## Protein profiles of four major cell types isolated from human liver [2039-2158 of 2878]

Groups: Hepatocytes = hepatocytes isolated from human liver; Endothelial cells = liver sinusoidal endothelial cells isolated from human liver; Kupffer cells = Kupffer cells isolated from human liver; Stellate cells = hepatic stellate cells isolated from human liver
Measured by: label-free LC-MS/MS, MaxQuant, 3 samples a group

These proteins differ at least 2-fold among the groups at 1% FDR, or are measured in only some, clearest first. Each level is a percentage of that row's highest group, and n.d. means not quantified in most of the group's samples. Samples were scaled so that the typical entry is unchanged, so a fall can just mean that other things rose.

| gene name | name | Hepatocytes | Endothelial cells | Kupffer cells | Stellate cells |
| --- | --- | --- | --- | --- | --- |
| RPA3 | Replication protein A 14 kDa subunit | n.d. | 47 | 100 | 14 |
| LBP | Lipopolysaccharide-binding protein | 100 | n.d. | 17 | n.d. |
| SNX5 | Sorting nexin-5 | 38 | 23 | 100 | 16 |
| TIMM13 | Mitochondrial import inner membrane translocase subunit Tim13 | 100 | 17 | 45 | 24 |
| PMPCA | Mitochondrial-processing peptidase subunit alpha | 100 | 20 | 22 | 43 |
| MORC3 | MORC family CW-type zinc finger protein 3 | n.d. | 13 | 100 | n.d. |
| TPR | Nucleoprotein TPR | 26 | 44 | 100 | 43 |
| SDF4 | 45 kDa calcium-binding protein | 90 | 52 | 16 | 100 |
| SPTBN1 | Spectrin beta chain, non-erythrocytic 1 | 100 | 42 | 23 | 56 |
| RNH1 | Ribonuclease inhibitor | 22 | 100 | 63 | 97 |
| ATG7 | Ubiquitin-like modifier-activating enzyme ATG7 | 18 | 100 | 90 | 49 |
| GRAMD1C | Protein Aster-C | n.d. | 12 | n.d. | 100 |
| FKBP8 | Peptidyl-prolyl cis-trans isomerase FKBP8 | 100 | 17 | 42 | 54 |
| TUFM | Elongation factor Tu, mitochondrial | 100 | 25 | 64 | 25 |
| CALR | Calreticulin | 100 | 25 | 53 | 46 |
| KRT7 | Keratin, type II cytoskeletal 7 | n.d. | 27 | n.d. | 100 |
| MAD1L1 | Mitotic spindle assembly checkpoint protein MAD1 | 17 | 62 | 100 | 39 |
| NHP2 | H/ACA ribonucleoprotein complex subunit 2 | 16 | 25 | 100 | 56 |
| NUP93 | Nuclear pore complex protein Nup93 | 22 | 51 | 100 | 37 |
| SHANK3 | SH3 and multiple ankyrin repeat domains protein 3 | n.d. | 100 | 15 | n.d. |
| PGM2 | Phosphopentomutase | 26 | 32 | 100 | 13 |
| SMC2 | Structural maintenance of chromosomes protein 2 | n.d. | 100 | 24 | 14 |
| SACM1L | Phosphatidylinositol-3-phosphatase SAC1 | 100 | 28 | 98 | 50 |
| BDH2 | Dehydrogenase/reductase SDR family member 6 | 100 | 13 | n.d. | 23 |
| MRPL2 | Large ribosomal subunit protein uL2m | 12 | 44 | 100 | 42 |
| DNPEP | Aspartyl aminopeptidase | 100 | 22 | 36 | 19 |
| EML4 | Echinoderm microtubule-associated protein-like 4 | 100 | 19 | 25 | 18 |
| SUCLA2 | Succinate--CoA ligase [ADP-forming] subunit beta, mitochondrial | 61 | 21 | 100 | 45 |
| GRK6 | G protein-coupled receptor kinase 6 | n.d. | 20 | 100 | 14 |
| CRADD | Death domain-containing protein CRADD | 100 | 15 | n.d. | n.d. |
| NDUFB9 | NADH dehydrogenase [ubiquinone] 1 beta subcomplex subunit 9 | 100 | 27 | 57 | 23 |
| NCSTN | Nicastrin | 21 | 43 | 94 | 100 |
| DUS3L | tRNA-dihydrouridine(47) synthase [NAD(P)(+)]-like | n.d. | 100 | 12 | 22 |
| HSPA1B/HSPA1A | Heat shock 70 kDa protein 1B | 74 | 23 | 100 | 26 |
| STAG1 | Cohesin subunit SA-1 | 17 | 24 | 100 | 18 |
| LAS1L | Ribosomal biogenesis protein LAS1L | 19 | 100 | 88 | 93 |
| RASAL3 | RAS protein activator like-3 | n.d. | 16 | 100 | n.d. |
| ESD | S-formylglutathione hydrolase | 100 | 30 | 26 | 18 |
| NDUFS7 | NADH dehydrogenase [ubiquinone] iron-sulfur protein 7, mitochondrial | 100 | 20 | 23 | 19 |
| TGFB1 | Transforming growth factor beta-1 proprotein | n.d. | 14 | 100 | 27 |
| SEL1L | Protein sel-1 homolog 1 | 100 | 19 | 33 | 43 |
| NDUFB8 | NADH dehydrogenase [ubiquinone] 1 beta subcomplex subunit 8, mitochondrial | 100 | 28 | 39 | 20 |
| APAF1 | Apoptotic protease-activating factor 1 | n.d. | 12 | 100 | n.d. |
| MYH9 | Myosin-9 | 24 | 33 | 44 | 100 |
| RDH14 | Retinol dehydrogenase 14 | 100 | 19 | 31 | 50 |
| GOLIM4 | Golgi integral membrane protein 4 | 100 | 32 | 20 | 58 |
| IMP4 | U3 small nucleolar ribonucleoprotein protein IMP4 | 16 | 100 | 21 | 80 |
| CDS2 | Phosphatidate cytidylyltransferase 2 | 100 | 30 | 26 | 22 |
| SH2D4A | SH2 domain-containing protein 4A | 42 | 9 | n.d. | 100 |
| KLC1 | Kinesin light chain 1 | n.d. | 91 | 33 | 100 |
| RPL26 | Large ribosomal subunit protein uL24 | 100 | 61 | 24 | 58 |
| RPS7 | Small ribosomal subunit protein eS7 | 100 | 59 | 19 | 69 |
| PDCD4 | Programmed cell death protein 4 | 12 | 82 | 100 | n.d. |
| NRM | Nurim | 14 | 80 | 100 | 42 |
| NEU1 | Sialidase-1 | 100 | 80 | 19 | 96 |
| RPL37A | Large ribosomal subunit protein eL43 | 100 | 67 | 20 | 78 |
| MDH1 | Malate dehydrogenase, cytoplasmic | 100 | 23 | 43 | 26 |
| GCN1 | Stalled ribosome sensor GCN1 | 41 | 73 | 28 | 100 |
| NAGA | Alpha-N-acetylgalactosaminidase | 48 | 17 | 100 | 37 |
| NAT14 | Probable N-acetyltransferase 14 | n.d. | 22 | n.d. | 100 |
| UBAC2 | Ubiquitin-associated domain-containing protein 2 | 100 | 16 | 18 | 89 |
| BMP2K | BMP-2-inducible protein kinase | 14 | 100 | 25 | 79 |
| VPS28 | Vacuolar protein sorting-associated protein 28 homolog | 15 | 61 | 67 | 100 |
| PDIA3 | Protein disulfide-isomerase A3 | 100 | 27 | 64 | 48 |
| TUBA1C | Tubulin alpha-1C chain | 28 | 36 | 15 | 100 |
| SLC25A6 | ADP/ATP translocase 3 | 100 | 26 | 46 | 46 |
| NHLRC2 | NHL repeat-containing protein 2 | 15 | 100 | 13 | 31 |
| STIM1 | Stromal interaction molecule 1 | 100 | 14 | 48 | 34 |
| RPN2 | Dolichyl-diphosphooligosaccharide--protein glycosyltransferase subunit 2 | 100 | 25 | 44 | 53 |
| MAX | Protein max | n.d. | 14 | 100 | n.d. |
| TSNAX | Translin-associated protein X | 15 | 50 | 100 | 68 |
| UBE4B | Ubiquitin conjugation factor E4 B | 13 | 100 | 19 | 53 |
| EIF2A | Eukaryotic translation initiation factor 2A | 14 | 100 | 31 | 33 |
| DNM1L | Dynamin-1-like protein | 20 | 100 | 45 | 68 |
| DDOST | Dolichyl-diphosphooligosaccharide--protein glycosyltransferase 48 kDa subunit | 100 | 27 | 27 | 47 |
| TRRAP | Transformation/transcription domain associated protein | 15 | 49 | 100 | 19 |
| DCAKD | Dephospho-CoA kinase domain-containing protein | 100 | 18 | 17 | 38 |
| PSME1 | Proteasome activator complex subunit 1 | 77 | 33 | 100 | 20 |
| LAMP1 | Lysosome-associated membrane glycoprotein 1 | 22 | 27 | 100 | 76 |
| EEA1 | Early endosome antigen 1 | 23 | 64 | 33 | 100 |
| HSPA5 | Endoplasmic reticulum chaperone BiP | 100 | 25 | 51 | 44 |
| FKBP7 | Peptidyl-prolyl cis-trans isomerase FKBP7 | n.d. | 10 | n.d. | 100 |
| NUDT9 | ADP-ribose pyrophosphatase, mitochondrial | 100 | 46 | 14 | 41 |
| ANO6 | Anoctamin-6 | 18 | 36 | 65 | 100 |
| CDK5RAP3 | CDK5 regulatory subunit-associated protein 3 | 100 | 23 | 28 | 38 |
| CAPZA1 | F-actin-capping protein subunit alpha-1 | 25 | 38 | 100 | 65 |
| TSPO | Translocator protein | 23 | 53 | 100 | 81 |
| DCTPP1 | dCTP pyrophosphatase 1 | n.d. | 100 | 40 | 15 |
| SMARCC2 | SWI/SNF complex subunit SMARCC2 | 21 | 30 | 100 | 24 |
| MYBBP1A | Myb-binding protein 1A | 45 | 100 | 23 | 88 |
| NUP188 | Nucleoporin NUP188 | 20 | 100 | 83 | 51 |
| NFIC | Nuclear factor 1 C-type | 100 | 30 | 18 | 30 |
| SCFD2 | Sec1 family domain-containing protein 2 | 97 | 15 | n.d. | 100 |
| TM4SF5 | Transmembrane 4 L6 family member 5 | 100 | n.d. | 13 | n.d. |
| YARS1 | Tyrosine--tRNA ligase, cytoplasmic | 23 | 95 | 39 | 100 |
| TMBIM6 | Bax inhibitor 1 | 100 | 16 | 97 | 51 |
| TOP1 | DNA topoisomerase 1 | 28 | 52 | 100 | 22 |
| PNP | Purine nucleoside phosphorylase | 69 | 100 | 67 | 16 |
| PTBP3 | Polypyrimidine tract-binding protein 3 | 14 | 63 | 100 | 36 |
| FAM120B | Constitutive coactivator of peroxisome proliferator-activated receptor gamma | 29 | 94 | 17 | 100 |
| ERLIN1 | Erlin-1 | 100 | 18 | 25 | 24 |
| RAB34 | Ras-related protein Rab-34 | n.d. | 13 | 41 | 100 |
| PIK3C2A | Phosphatidylinositol 4-phosphate 3-kinase C2 domain-containing subunit alpha | 28 | 100 | 16 | 53 |
| TM7SF3 | Transmembrane 7 superfamily member 3 | n.d. | 14 | 43 | 100 |
| TRIM65 | E3 ubiquitin-protein ligase TRIM65 | 15 | 100 | 73 | 36 |
| ACP2 | Lysosomal acid phosphatase | 83 | 14 | 100 | 34 |
| EIF2B5 | Translation initiation factor eIF2B subunit epsilon | 70 | 100 | 15 | 62 |
| SDF2 | Stromal cell-derived factor 2 | 16 | 36 | 39 | 100 |
| CEACAM1 | Cell adhesion molecule CEACAM1 | 60 | 22 | 100 | n.d. |
| HK2 | Hexokinase | n.d. | 10 | 13 | 100 |
| ZZEF1 | Zinc finger ZZ-type and EF-hand domain-containing protein 1 | 19 | 95 | 100 | 30 |
| YWHAB | 14-3-3 protein beta/alpha | 21 | 67 | 100 | 53 |
| M6PR | Cation-dependent mannose-6-phosphate receptor | 54 | 22 | 100 | 73 |
| TUBGCP6 | Gamma-tubulin complex component 6 | 27 | 100 | 16 | 43 |
| FXN | Frataxin, mitochondrial | 100 | 23 | 76 | 20 |
| TRADD | Tumor necrosis factor receptor type 1-associated DEATH domain protein | 22 | 100 | 15 | 53 |
| RRP9 | U3 small nucleolar RNA-interacting protein 2 | 17 | 100 | 32 | 72 |
| STK11IP | Serine/threonine-protein kinase 11-interacting protein | 18 | 34 | 100 | 83 |
| MTMR10 | Myotubularin-related protein 10 | 100 | 15 | 52 | 61 |
| CCDC90B | Coiled-coil domain-containing protein 90B, mitochondrial | 100 | 19 | 51 | 25 |